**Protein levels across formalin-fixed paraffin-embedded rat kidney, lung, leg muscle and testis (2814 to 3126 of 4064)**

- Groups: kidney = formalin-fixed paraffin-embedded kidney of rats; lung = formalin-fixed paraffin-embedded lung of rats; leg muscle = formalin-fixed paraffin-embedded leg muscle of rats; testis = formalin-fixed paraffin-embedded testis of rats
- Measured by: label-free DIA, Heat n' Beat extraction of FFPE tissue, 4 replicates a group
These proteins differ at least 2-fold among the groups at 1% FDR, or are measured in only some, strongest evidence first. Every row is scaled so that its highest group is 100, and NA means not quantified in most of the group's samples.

- Lgals8 [Q62665]  kidney = 41, lung = 32, leg muscle = NA, testis = 100
- Smarcd1 [A0A8I6AJE1]  kidney = 29, lung = 100, leg muscle = NA, testis = 79
- Magi1 [Q4L1J4]  kidney = 69, lung = 100, leg muscle = NA, testis = 31
- Gabpa [A0A8I6GML2]  kidney = 57, lung = 100, leg muscle = 19, testis = 72
- Arf1 [P84079]  kidney = 81, lung = 100, leg muscle = 33, testis = 93
- Eef1a2 [P62632]  kidney = 39, lung = 15, leg muscle = 100, testis = 45
- Ddo [D3ZDM7]  kidney = 100, lung = NA, leg muscle = 23, testis = NA
- Man2a2 [A0A0G2JWG1]  kidney = 35, lung = 34, leg muscle = 100, testis = 74
- Srsf2 [Q6PDU1]  kidney = 49, lung = 51, leg muscle = 29, testis = 100
- Tmpo [A0A8I6AFR4]  kidney = 52, lung = 100, leg muscle = 37, testis = 82
- Larp4 [A0A8I5ZLN6]  kidney = 100, lung = 35, leg muscle = 51, testis = 96
- Arg2 [G3V7H6]  kidney = 100, lung = NA, leg muscle = 21, testis = 18
- Eif4a2 [Q5RKI1]  kidney = 52, lung = 41, leg muscle = 65, testis = 100
- Aspscr1 [A0A8I5ZMJ8]  kidney = 45, lung = 33, leg muscle = 33, testis = 100
- Top2a [A0A0G2JWP8]  kidney = 25, lung = 17, leg muscle = NA, testis = 100
- Wrnip1 [Q8CG07]  kidney = 31, lung = 43, leg muscle = NA, testis = 100
- Nup188 [F1LRC6]  kidney = 41, lung = 89, leg muscle = NA, testis = 100
- Deptor [A0A8I5ZQX9]  kidney = 21, lung = 27, leg muscle = 100, testis = NA
- Ube2d3 [P61078]  kidney = 59, lung = 40, leg muscle = 56, testis = 100
- Ipo9 [D4A857]  kidney = 45, lung = 62, leg muscle = 43, testis = 100
- Plcb4 [Q9QW07]  kidney = 27, lung = 100, leg muscle = 43, testis = 22
- Naa50 [A0A8I5ZQ10]  kidney = 50, lung = 42, leg muscle = 95, testis = 100
- Ift140 [F1LY69]  kidney = 12, lung = 27, leg muscle = NA, testis = 100
- Plbd2 [Q4QQW8]  kidney = 55, lung = 54, leg muscle = 35, testis = 100
- Ube2b [A0A8I6ANY2]  kidney = 37, lung = NA, leg muscle = 100, testis = 79
- Acot4 [D3ZIQ1]  kidney = 100, lung = NA, leg muscle = NA, testis = 29
- Fkbp5 [A0A8I5ZX46]  kidney = 52, lung = 43, leg muscle = 100, testis = 62
- Dap3 [A0A8I6GLX9]  kidney = 100, lung = 22, leg muscle = 51, testis = 58
- Dapk2 [A0A8I6GD46]  kidney = 23, lung = 100, leg muscle = NA, testis = NA
- Relch [D3ZJ01]  kidney = 46, lung = 46, leg muscle = NA, testis = 100
- Ddx23 [G3V9M1]  kidney = 40, lung = 58, leg muscle = 34, testis = 100
- Tapt1 [A0A8I6A632]  kidney = 30, lung = NA, leg muscle = 100, testis = 32
- Dek [Q6AXS3]  kidney = 78, lung = 99, leg muscle = 100, testis = 43
- Ncf1 [F1M707]  kidney = 29, lung = 100, leg muscle = NA, testis = NA
- Sh3bp4 [G3V8J0]  kidney = 34, lung = 100, leg muscle = NA, testis = NA
- Sirpa [P97710]  kidney = 41, lung = 100, leg muscle = NA, testis = NA
- Prpsap2 [O08618]  kidney = 42, lung = 32, leg muscle = 28, testis = 100
- Pcif1 [A0A8I5Y7T8]  kidney = 19, lung = 100, leg muscle = NA, testis = 44
- Ank2 [A0A0G2JZ56]  kidney = 67, lung = 54, leg muscle = 100, testis = 29
- Ak8 [Q68FP8]  kidney = NA, lung = 39, leg muscle = NA, testis = 100
- Ctsd [F7F3R8]  kidney = 100, lung = 92, leg muscle = 57, testis = 44
- Enoph1 [Q5PPH0]  kidney = 42, lung = 70, leg muscle = NA, testis = 100
- Dnajb13 [Q5YKV6]  kidney = NA, lung = 24, leg muscle = NA, testis = 100
- Ube2l3 [D3Z8W5]  kidney = 48, lung = 53, leg muscle = 53, testis = 100
- Ptpmt1 [P0C089]  kidney = 68, lung = 31, leg muscle = NA, testis = 100
- Lypla2 [Q9QYL8]  kidney = 70, lung = 100, leg muscle = 54, testis = 40
- Ubr4 [Q2TL32]  kidney = 48, lung = 60, leg muscle = 75, testis = 100
- Bop1 [Q562C2]  kidney = 37, lung = 49, leg muscle = NA, testis = 100
- Samd9l [A0A0G2JVT8]  kidney = 33, lung = 100, leg muscle = NA, testis = 47
- Macroh2a1 [Q02874]  kidney = 67, lung = 100, leg muscle = 42, testis = 33
- Tsr1 [A0A8I5ZVC6]  kidney = 25, lung = 43, leg muscle = NA, testis = 100
- Abca5 [Q8CF82]  kidney = NA, lung = 36, leg muscle = NA, testis = 100
- Ptbp3 [Q9Z118]  kidney = 68, lung = 100, leg muscle = 77, testis = 37
- Scaf11 [A0A8I6GKB6]  kidney = 57, lung = 100, leg muscle = NA, testis = 29
- Cd1d [Q63493]  kidney = 50, lung = 80, leg muscle = 100, testis = NA
- Tradd [D3ZZC5]  kidney = 73, lung = 100, leg muscle = NA, testis = 44
- Ero1a [Q8R4A1]  kidney = 44, lung = 68, leg muscle = 35, testis = 100
- Stx12 [G3V7P1]  kidney = 44, lung = 81, leg muscle = 33, testis = 100
- Trim7 [D3ZNJ9]  kidney = NA, lung = NA, leg muscle = 30, testis = 100
- Psme3ip1 [F7EUG6]  kidney = 68, lung = 30, leg muscle = NA, testis = 100
- Eps8l2 [F7DLY1]  kidney = 100, lung = 59, leg muscle = NA, testis = 22
- Eif2b2 [A0A8I6GEG4]  kidney = 49, lung = 40, leg muscle = 63, testis = 100
- Smim26 [D4ABV0]  kidney = 35, lung = NA, leg muscle = NA, testis = 100
- Gstm4 [Q5BK56]  kidney = 59, lung = 82, leg muscle = 100, testis = 42
- Lpcat3 [Q5FVN0]  kidney = 57, lung = 44, leg muscle = 100, testis = 92
- Cracdl [A0A8I6AQQ3]  kidney = 31, lung = NA, leg muscle = NA, testis = 100
- Prps1 [A0A8L2R3X1]  kidney = 41, lung = 54, leg muscle = 65, testis = 100
- Emc1 [D4A994]  kidney = 77, lung = 58, leg muscle = 100, testis = 41
- Ctps2 [Q5U2N0]  kidney = 30, lung = 24, leg muscle = 100, testis = 32
- Med8 [A0A8I6AU03]  kidney = 36, lung = 35, leg muscle = NA, testis = 100
- Hycc2 [A0A8I5ZT89]  kidney = 100, lung = 60, leg muscle = NA, testis = 29
- Slc25a51 [Q52KK3]  kidney = 100, lung = 57, leg muscle = 30, testis = 33
- Rtca [Q68FS8]  kidney = 57, lung = 53, leg muscle = 45, testis = 100
- Rsph3 [F1LRY1]  kidney = NA, lung = 34, leg muscle = NA, testis = 100
- Lmtk2 [A0A8I5ZW62]  kidney = 97, lung = 26, leg muscle = 100, testis = 36
- Tbl3 [Q5U2W5]  kidney = 31, lung = 100, leg muscle = NA, testis = 66
- Tmem205 [D3ZJZ0]  kidney = 82, lung = 44, leg muscle = NA, testis = 100
- Srsf1 [A0A8I6GMR8]  kidney = 52, lung = 49, leg muscle = 30, testis = 100
- Ago2 [A0A8I5ZN55]  kidney = 52, lung = 79, leg muscle = 100, testis = 48
- Arpp19 [Q712U5]  kidney = 55, lung = 41, leg muscle = 100, testis = 58
- Mavs [Q66HG9]  kidney = 100, lung = 44, leg muscle = 93, testis = 43
- Osbpl8 [A0A0G2JXN8]  kidney = 100, lung = 43, leg muscle = NA, testis = 40
- Txndc5 [A0A8I6APN3]  kidney = 45, lung = 100, leg muscle = 88, testis = 61
- Fubp1 [Q32PX7]  kidney = 52, lung = 73, leg muscle = 36, testis = 100
- Csk [P32577]  kidney = 54, lung = 100, leg muscle = 90, testis = 29
- Ap1g1 [A0A8I5Y697]  kidney = 100, lung = 92, leg muscle = 40, testis = 72
- Rif1 [A0A8I6AQP3]  kidney = 23, lung = 22, leg muscle = NA, testis = 100
- Copg1 [Q4AEF8]  kidney = 100, lung = 99, leg muscle = 66, testis = 50
- Entpd2 [O35795]  kidney = 63, lung = 29, leg muscle = 100, testis = 91
- Prmt1 [Q63009]  kidney = 46, lung = 48, leg muscle = 56, testis = 100
- Slain2 [A0A8I6AIE0]  kidney = 33, lung = 70, leg muscle = 53, testis = 100
- Tnfaip8 [D4A9G3]  kidney = 100, lung = 44, leg muscle = NA, testis = NA
- Col4a6 [A0A0G2K601]  kidney = 34, lung = 100, leg muscle = NA, testis = 30
- Pten [O54857]  kidney = 43, lung = 100, leg muscle = NA, testis = 37
- Vac14 [Q80W92]  kidney = 95, lung = 100, leg muscle = 21, testis = 81
- Golim4 [D3ZM57]  kidney = 46, lung = 100, leg muscle = NA, testis = 45
- Sorbs3 [A0A8I6ANW9]  kidney = 42, lung = 100, leg muscle = 28, testis = 33
- Maoa [P21396]  kidney = 82, lung = 100, leg muscle = 67, testis = 46
- Sec24b [A0A8I6AF73]  kidney = 75, lung = 100, leg muscle = 37, testis = 93
- Stat3 [P52631]  kidney = 61, lung = 100, leg muscle = 64, testis = 23
- Lrrc40 [G3V7I7]  kidney = 56, lung = 44, leg muscle = NA, testis = 100
- Snrpa1 [D3ZZR5]  kidney = 52, lung = 61, leg muscle = 50, testis = 100
- Smad2 [O70436]  kidney = 81, lung = 100, leg muscle = 31, testis = 82
- Exosc5 [F1LSX7]  kidney = 30, lung = 38, leg muscle = 31, testis = 100
- Qsox2 [D3ZP13]  kidney = 40, lung = 50, leg muscle = NA, testis = 100
- Ndufaf4 [Q9NQR8]  kidney = 100, lung = 22, leg muscle = NA, testis = 25
- Osbpl1a [Q8K4M9]  kidney = 100, lung = 56, leg muscle = 84, testis = 41
- Ncl [P13383]  kidney = 57, lung = 61, leg muscle = 43, testis = 100
- Nhlrc3 [A0A8I5ZKD4]  kidney = 100, lung = 62, leg muscle = 32, testis = 32
- Limd1 [B5DEH0]  kidney = 20, lung = 100, leg muscle = NA, testis = 25
- Sumo2 [P61959]  kidney = 51, lung = 78, leg muscle = 48, testis = 100
- Luc7l2 [A0A8I6A5U6]  kidney = 55, lung = 83, leg muscle = 37, testis = 100
- Eif2ak2 [Q63184]  kidney = 52, lung = 100, leg muscle = NA, testis = 37
- Itih2 [A0A8I5ZVC4]  kidney = 22, lung = 100, leg muscle = 15, testis = 12
- Idnk [Q32PY9]  kidney = 100, lung = 38, leg muscle = NA, testis = 34
- Mrps18a [Q6PDU2]  kidney = 100, lung = 30, leg muscle = 67, testis = 57
- Ppp4c [G3V8M5]  kidney = 39, lung = 37, leg muscle = 52, testis = 100
- Sf3b1 [G3V7T6]  kidney = 45, lung = 61, leg muscle = 31, testis = 100
- Lratd2 [D3ZV96]  kidney = 64, lung = 100, leg muscle = NA, testis = 30
- Hmgcs1 [P17425]  kidney = 35, lung = 50, leg muscle = 68, testis = 100
- Scfd1 [Q62991]  kidney = 39, lung = 53, leg muscle = 28, testis = 100
- Diaph1 [F1M775]  kidney = 56, lung = 100, leg muscle = 66, testis = 50
- Pals1 [B4F7E7]  kidney = 75, lung = 100, leg muscle = NA, testis = 36
- Eml4 [A0A0G2K2Z0]  kidney = 46, lung = 100, leg muscle = NA, testis = 65
- Cops3 [Q68FW9]  kidney = 51, lung = 45, leg muscle = 74, testis = 100
- R3hcc1 [A0A8I6ABI5]  kidney = 18, lung = 15, leg muscle = 65, testis = 100
- Itga2 [A0A0G2K470]  kidney = 33, lung = 100, leg muscle = NA, testis = NA
- Retsat [A0A8I6A1R3]  kidney = 100, lung = 38, leg muscle = 56, testis = 49
- Psmd9 [Q9WTV5]  kidney = 49, lung = 57, leg muscle = 71, testis = 100
- Aimp1 [A0A8I6A263]  kidney = 60, lung = 44, leg muscle = 77, testis = 100
- Osbpl9 [A0A8I5ZT38]  kidney = 43, lung = 45, leg muscle = NA, testis = 100
- Lig3 [A0A096MKE9]  kidney = 50, lung = 58, leg muscle = 40, testis = 100
- Pank4 [Q923S8]  kidney = 45, lung = 42, leg muscle = 100, testis = 40
- Sirt5 [Q68FX9]  kidney = 55, lung = 41, leg muscle = 100, testis = 42
- Arpc3 [B2GV73]  kidney = 75, lung = 100, leg muscle = 43, testis = 29
- Gmfb [Q63228]  kidney = 64, lung = 94, leg muscle = 34, testis = 100
- Ate1 [A0A0G2JX45]  kidney = 41, lung = 100, leg muscle = 88, testis = 64
- Sqstm1 [O08623]  kidney = 55, lung = 52, leg muscle = 100, testis = 38
- Pgrmc2 [Q5XIU9]  kidney = 46, lung = 42, leg muscle = 100, testis = 77
- Cog5 [A0A0G2K9P5]  kidney = 46, lung = 60, leg muscle = NA, testis = 100
- Pdk3 [B5DFI9]  kidney = 100, lung = 36, leg muscle = 77, testis = 94
- Gna13 [Q6Q7Y5]  kidney = 69, lung = 100, leg muscle = 51, testis = 31
- Trip6 [A0A8I5ZY85]  kidney = 46, lung = 100, leg muscle = NA, testis = 37
- Kpna1 [P83953]  kidney = 36, lung = 53, leg muscle = 100, testis = 48
- Ppa2 [D4A830]  kidney = 100, lung = 63, leg muscle = NA, testis = 33
- Rtf1 [A0A8I6AGX2]  kidney = 48, lung = 77, leg muscle = NA, testis = 100
- Mrpl49 [A0A8I6AG94]  kidney = 100, lung = 39, leg muscle = 63, testis = 51
- Ssr4 [Q07984]  kidney = 72, lung = 65, leg muscle = 100, testis = 49
- Pin1 [A0A8I6AB19]  kidney = 49, lung = 43, leg muscle = 100, testis = 100
- ENSRNOG00000069456 [A0A8I6GJ97]  kidney = 100, lung = 38, leg muscle = NA, testis = 28
- Itpr1 [A0A0A0MY31]  kidney = 100, lung = 72, leg muscle = NA, testis = 37
- Spryd7 [Q5M7T2]  kidney = 35, lung = 60, leg muscle = NA, testis = 100
- Mtx3 [A0A8I6A0M4]  kidney = 100, lung = 33, leg muscle = 40, testis = 28
- Hbe1l-ps1 [A0A8I5ZV52]  kidney = 31, lung = 100, leg muscle = NA, testis = NA
- Spryd4 [Q4FZT8]  kidney = 100, lung = 31, leg muscle = 100, testis = 79
- Pir [Q5M827]  kidney = 49, lung = 100, leg muscle = 29, testis = 48
- Rab1A [Q6NYB7]  kidney = 100, lung = 87, leg muscle = 46, testis = 74
- Nt5c1b [Q6AXN7]  kidney = 19, lung = 18, leg muscle = NA, testis = 100
- Ccdc88a [A0A8I5ZW24]  kidney = NA, lung = 36, leg muscle = NA, testis = 100
- H1-9 [D3ZZW6]  kidney = 37, lung = 100, leg muscle = NA, testis = 38
- Pdcd2 [P47816]  kidney = 46, lung = 34, leg muscle = 83, testis = 100
- Snx1 [Q99N27]  kidney = 100, lung = 88, leg muscle = 47, testis = 63
- Akap1 [D4A9M6]  kidney = 60, lung = 33, leg muscle = 82, testis = 100
- Zbtb8os [M0R5Y9]  kidney = 100, lung = 31, leg muscle = 59, testis = 39
- Dock6 [A0A0G2KAH4]  kidney = 42, lung = 100, leg muscle = NA, testis = 34
- Dohh [Q5PPJ4]  kidney = 83, lung = 34, leg muscle = NA, testis = 100
- ENSRNOG00000065905 [M0R838]  kidney = 43, lung = 100, leg muscle = 64, testis = 33
- Adad1 [Q3KR54]  kidney = 30, lung = NA, leg muscle = NA, testis = 100
- Eno2 [P07323]  kidney = 55, lung = 27, leg muscle = 100, testis = 29
- Glrx5 [D4ADD7]  kidney = 100, lung = 40, leg muscle = 60, testis = 39
- Cpb2 [Q9EQV9]  kidney = 39, lung = 100, leg muscle = 42, testis = NA
- Akap3 [Q66HC6]  kidney = 27, lung = NA, leg muscle = NA, testis = 100
- Rab9a [Q99P75]  kidney = 100, lung = 58, leg muscle = NA, testis = 45
- Snrpe [D3ZSP1]  kidney = 40, lung = 52, leg muscle = 37, testis = 100
- Apbb1ip [D3ZDZ1]  kidney = 23, lung = 100, leg muscle = NA, testis = NA
- Ogt [A0A0G2K3V4]  kidney = 95, lung = 77, leg muscle = 100, testis = 46
- Prph [A0A8I6AT59]  kidney = 27, lung = 100, leg muscle = 92, testis = 30
- Rabep1 [O35550]  kidney = 41, lung = 100, leg muscle = NA, testis = 49
- Hs1bp3 [A0A8I6ADF4]  kidney = 100, lung = 85, leg muscle = NA, testis = 32
- Chmp5 [Q4QQV8]  kidney = 65, lung = 100, leg muscle = 49, testis = 39
- Rwdd4 [Q569B7]  kidney = 100, lung = 36, leg muscle = 48, testis = 81
- Ptgr2 [Q5BK81]  kidney = 100, lung = 45, leg muscle = 69, testis = 66
- Sart1 [Q5XIW8]  kidney = 47, lung = 79, leg muscle = NA, testis = 100
- Nup153 [A0A8I5YBF7]  kidney = 47, lung = 59, leg muscle = 100, testis = 55
- Dhx32 [D3ZGJ0]  kidney = 23, lung = 55, leg muscle = NA, testis = 100
- Pald1 [D3ZCT5]  kidney = 54, lung = 100, leg muscle = 43, testis = 74
- Ap2s1 [P62744]  kidney = 100, lung = 86, leg muscle = 41, testis = 50
- Adam32 [D3ZEP8]  kidney = NA, lung = 39, leg muscle = NA, testis = 100
- Pds5a [A4L9P7]  kidney = 44, lung = 84, leg muscle = 100, testis = 65
- Pygl [P09811]  kidney = 100, lung = 97, leg muscle = 58, testis = 39
- Vps29 [B2RZ78]  kidney = 100, lung = 93, leg muscle = 49, testis = 74
- Afg2a [A0A8I6A2A6]  kidney = NA, lung = 21, leg muscle = NA, testis = 100
- Hddc3 [D4A500]  kidney = 89, lung = 37, leg muscle = 90, testis = 100
- RGD1310429 [A0A8I6A492]  kidney = 86, lung = 100, leg muscle = 27, testis = 92
- Cdc73 [Q4V8C8]  kidney = 72, lung = 77, leg muscle = 19, testis = 100
- Dnajb12 [F7F4L4]  kidney = 100, lung = 23, leg muscle = 69, testis = 24
- Dnah17 [D4A599]  kidney = 48, lung = 22, leg muscle = NA, testis = 100
- Nmral1 [A0A0G2K5K3]  kidney = 100, lung = 82, leg muscle = 31, testis = 89
- Plcg2 [P24135]  kidney = 27, lung = 73, leg muscle = 100, testis = 59
- Bltp3b [A0A8I5Y0N1]  kidney = 37, lung = 48, leg muscle = NA, testis = 100
- Usp8 [D3ZN39]  kidney = 44, lung = 37, leg muscle = NA, testis = 100
- Ddrgk1 [D3ZAS9]  kidney = 46, lung = 49, leg muscle = 52, testis = 100
- Wdr13 [G3V6Q3]  kidney = 72, lung = 64, leg muscle = 100, testis = 36
- Lsm6 [D3ZG07]  kidney = 42, lung = 79, leg muscle = 37, testis = 100
- Syap1 [F7F350]  kidney = 92, lung = 62, leg muscle = 43, testis = 100
- Nup210 [P11654]  kidney = 66, lung = 79, leg muscle = 100, testis = 36
- Myoz3 [A0A8I6AKF5]  kidney = 59, lung = 38, leg muscle = 100, testis = NA
- Plin3 [A0A8I6A147]  kidney = 84, lung = 100, leg muscle = 43, testis = 97
- Bet1 [Q62896]  kidney = 16, lung = 72, leg muscle = NA, testis = 100
- Phyhipl [Q6AYN4]  kidney = 70, lung = 47, leg muscle = NA, testis = 100
- Supv3l1 [Q5EBA1]  kidney = 100, lung = 35, leg muscle = 65, testis = 82
- Sp100 [A0A8I5ZXL2]  kidney = 48, lung = 67, leg muscle = 100, testis = 30
- Mrto4 [A0A8I5ZWZ6]  kidney = 28, lung = 58, leg muscle = NA, testis = 100
- Fxr2 [A0A8J8YNR6]  kidney = 37, lung = 37, leg muscle = 43, testis = 100
- Smc4 [A0A8I5ZMN6]  kidney = 40, lung = 47, leg muscle = NA, testis = 100
- Ubl4a [B2GV38]  kidney = 50, lung = 48, leg muscle = 64, testis = 100
- Stau1 [Q9ET50]  kidney = 100, lung = 68, leg muscle = NA, testis = 44
- Cxadr [Q9R066]  kidney = 44, lung = 100, leg muscle = NA, testis = NA
- Siglec1 [A0A0G2K320]  kidney = NA, lung = 12, leg muscle = 100, testis = 15
- Ppp6c [Q64620]  kidney = 44, lung = 46, leg muscle = 43, testis = 100
- Sugp2 [A0A8I6A138]  kidney = NA, lung = NA, leg muscle = 48, testis = 100
- Nmd3 [B1WC44]  kidney = 55, lung = 31, leg muscle = 86, testis = 100
- Atp8a1 [A0A8I6AVY6]  kidney = 21, lung = 100, leg muscle = 42, testis = 37
- Tsnax [Q9JHB5]  kidney = 46, lung = 46, leg muscle = 52, testis = 100
- Cpsf6 [A0A8I6AMJ9]  kidney = 75, lung = 91, leg muscle = 50, testis = 100
- Snx2 [B2RYP4]  kidney = 100, lung = 64, leg muscle = 37, testis = 37
- Myd88 [Q6Y1S1]  kidney = 100, lung = 86, leg muscle = NA, testis = 38
- Naaa [Q5KTC7]  kidney = 28, lung = 100, leg muscle = NA, testis = NA
- Ttc38 [D4ACL2]  kidney = 100, lung = 76, leg muscle = 61, testis = 37
- Eipr1 [Q5PPK9]  kidney = 69, lung = 55, leg muscle = 37, testis = 100
- Vps35l [Q5XI83]  kidney = 90, lung = 100, leg muscle = 86, testis = 38
- Acap2 [Q5FVC7]  kidney = 55, lung = 100, leg muscle = NA, testis = 43
- Pagr1 [Q5M865]  kidney = 25, lung = 100, leg muscle = NA, testis = 91
- Ddx46 [A0A8I6A8E8]  kidney = 46, lung = 48, leg muscle = 52, testis = 100
- Plod3 [Q5U367]  kidney = 54, lung = 100, leg muscle = 49, testis = 47
- Fkbp9 [Q66H94]  kidney = 90, lung = 39, leg muscle = 100, testis = 60
- Parp1 [P27008]  kidney = 30, lung = 37, leg muscle = 37, testis = 100
- Coq5 [Q4G064]  kidney = 73, lung = NA, leg muscle = 100, testis = 34
- Tomm22 [Q75Q41]  kidney = 100, lung = 37, leg muscle = 59, testis = 65
- Pde12 [A0A8L2R6N5]  kidney = 100, lung = 53, leg muscle = 69, testis = 47
- Ppp1ca [P62138]  kidney = 82, lung = 100, leg muscle = 53, testis = 47
- Ntn1 [Q924Z9]  kidney = 100, lung = 23, leg muscle = NA, testis = NA
- Otud6b [A0A1W2Q6D9]  kidney = 57, lung = 57, leg muscle = 100, testis = 45
- Washc4 [D4A7I6]  kidney = 100, lung = 82, leg muscle = 61, testis = 39
- Top1 [Q9WUL0]  kidney = 72, lung = 100, leg muscle = 43, testis = 57
- Tsg101 [Q6IRE4]  kidney = 73, lung = 100, leg muscle = 38, testis = 99
- Trabd [D3ZML4]  kidney = 100, lung = 74, leg muscle = NA, testis = 30
- Tbc1d5 [A0A0G2K712]  kidney = 36, lung = 61, leg muscle = NA, testis = 100
- Shc1 [G3V8S2]  kidney = 49, lung = 100, leg muscle = NA, testis = 31
- Napsa [F7FL28]  kidney = 100, lung = 43, leg muscle = NA, testis = NA
- Fnbp1l [Q2HWF0]  kidney = 43, lung = 100, leg muscle = NA, testis = NA
- Ro60 [D3ZRN5]  kidney = 75, lung = 100, leg muscle = 73, testis = 41
- Arfgap3 [Q4KLN7]  kidney = 80, lung = 95, leg muscle = 35, testis = 100
- Plxnb2 [A0A0G2K2Y9]  kidney = 100, lung = 93, leg muscle = 72, testis = 34
- Nat2 [A0A8I5ZLT4]  kidney = 100, lung = 90, leg muscle = 46, testis = 51
- Thrap3 [Q5M7V8]  kidney = 40, lung = 74, leg muscle = 55, testis = 100
- Psmg2 [D3ZAQ4]  kidney = 38, lung = 38, leg muscle = 38, testis = 100
- Adhfe1 [Q4QQW3]  kidney = 100, lung = NA, leg muscle = 33, testis = NA
- Acsl4 [O35547]  kidney = 66, lung = 100, leg muscle = NA, testis = 34
- Art3 [A0A0G2K8S9]  kidney = NA, lung = NA, leg muscle = 35, testis = 100
- Araf [P14056]  kidney = 100, lung = 61, leg muscle = NA, testis = 42
- Txndc12 [Q498E0]  kidney = 40, lung = 61, leg muscle = 41, testis = 100
- Fkbp15 [A0A8I5ZXY2]  kidney = 100, lung = 80, leg muscle = 66, testis = 46
- Ndufaf5 [B2GV71]  kidney = 100, lung = 45, leg muscle = 72, testis = 59
- Zc3hc1 [B2RYM6]  kidney = 45, lung = 82, leg muscle = NA, testis = 100
- Mael [D3ZG86]  kidney = 28, lung = 40, leg muscle = NA, testis = 100
- Irf2bp2 [A0A8I5ZR43]  kidney = 47, lung = 53, leg muscle = 100, testis = 26
- Samd4b [D4A769]  kidney = 23, lung = 62, leg muscle = NA, testis = 100
- Baiap2 [A0A8I6A2M9]  kidney = 67, lung = 37, leg muscle = NA, testis = 100
- Dtd1 [B0K014]  kidney = 44, lung = 51, leg muscle = 64, testis = 100
- Snx18 [D3ZZ38]  kidney = 96, lung = 100, leg muscle = 49, testis = 71
- Rmnd5a [D3ZWU9]  kidney = 37, lung = 68, leg muscle = 37, testis = 100
- Snx3 [Q5U211]  kidney = 100, lung = 65, leg muscle = 39, testis = 59
- Rbm5 [B2GV05]  kidney = 49, lung = 81, leg muscle = 28, testis = 100
- Mat2b [Q5U2R0]  kidney = 100, lung = 67, leg muscle = 46, testis = 58
- Hnrnpd [Q9JJ54]  kidney = 50, lung = 69, leg muscle = 40, testis = 100
- Sftpb [Q6IN44]  kidney = NA, lung = 41, leg muscle = NA, testis = 100
- Tpp1 [Q9EQV6]  kidney = 100, lung = 69, leg muscle = 43, testis = 51
- Plvap [Q9WV78]  kidney = 17, lung = 48, leg muscle = 20, testis = 100
- Paip1 [A0A0G2JVP5]  kidney = 51, lung = 48, leg muscle = 45, testis = 100
- Arglu1 [Q5BJT0]  kidney = 34, lung = 27, leg muscle = NA, testis = 100
- Ppa1 [F7EPH4]  kidney = 69, lung = 39, leg muscle = 100, testis = 77
- Abcb6 [O70595]  kidney = 62, lung = 29, leg muscle = NA, testis = 100
- Pcbd2 [M0RCX0]  kidney = 100, lung = 55, leg muscle = 46, testis = 44
- Atad1 [Q505J9]  kidney = 93, lung = 49, leg muscle = 100, testis = 79
- Ift25 [A0A0G2K664]  kidney = NA, lung = 17, leg muscle = NA, testis = 100
- Reep5 [B2RZ37]  kidney = 48, lung = 73, leg muscle = 100, testis = 47
- Alox12 [F1LQ70]  kidney = 36, lung = 100, leg muscle = NA, testis = NA
- Tpd52 [A0A8I5ZRF0]  kidney = 64, lung = 100, leg muscle = NA, testis = 40
- Phf14 [A0A0G2K7P2]  kidney = NA, lung = 36, leg muscle = NA, testis = 100
- Ppid [Q6DGG0]  kidney = 68, lung = 81, leg muscle = 50, testis = 100
- Tiprl [A2VCX1]  kidney = 40, lung = 48, leg muscle = 75, testis = 100
- Vcam1 [P29534]  kidney = 71, lung = 100, leg muscle = NA, testis = 45
- ENSRNOG00000065234 [A0A8I6B4A1]  kidney = 12, lung = NA, leg muscle = 100, testis = NA
- Cyp2b1 [P00176]  kidney = 16, lung = 100, leg muscle = NA, testis = 59
- Gnl3 [Q811S9]  kidney = 45, lung = 83, leg muscle = NA, testis = 100
- Zng1 [Q99MB4]  kidney = 34, lung = 17, leg muscle = NA, testis = 100
- Pak2 [Q64303]  kidney = 59, lung = 100, leg muscle = 73, testis = 38
- Tusc3 [A0A0G2KAE2]  kidney = NA, lung = 34, leg muscle = NA, testis = 100
- Limd2 [Q4KM31]  kidney = 31, lung = 94, leg muscle = 78, testis = 100
- Ccdc9b [A0A0G2JXY0]  kidney = 19, lung = 66, leg muscle = 100, testis = 36
- Dync1li2 [Q62698]  kidney = 30, lung = 80, leg muscle = 36, testis = 100
- Cdk4 [P35426]  kidney = 29, lung = 100, leg muscle = NA, testis = 42
- Upf3b [A0A0U1RRP3]  kidney = 30, lung = 52, leg muscle = NA, testis = 100
- Cpsf7 [Q5XI29]  kidney = 41, lung = 36, leg muscle = 36, testis = 100
- Gas2l1 [D3ZR69]  kidney = NA, lung = 33, leg muscle = NA, testis = 100
- Zfand2b [Q4KLG9]  kidney = 71, lung = 100, leg muscle = NA, testis = 38
- Rap1gds1 [A0A0G2K1D2]  kidney = 87, lung = 100, leg muscle = 54, testis = 41
- Gale [P18645]  kidney = 40, lung = 100, leg muscle = NA, testis = 34
- Hexim1 [Q5M9G1]  kidney = 100, lung = 79, leg muscle = 31, testis = 53
- Zc3h18 [A0A8I5ZUH8]  kidney = 28, lung = 61, leg muscle = NA, testis = 100
- Pak4 [B5DF62]  kidney = 42, lung = 100, leg muscle = NA, testis = 61
- Wbp11 [Q5PQQ2]  kidney = 46, lung = 57, leg muscle = NA, testis = 100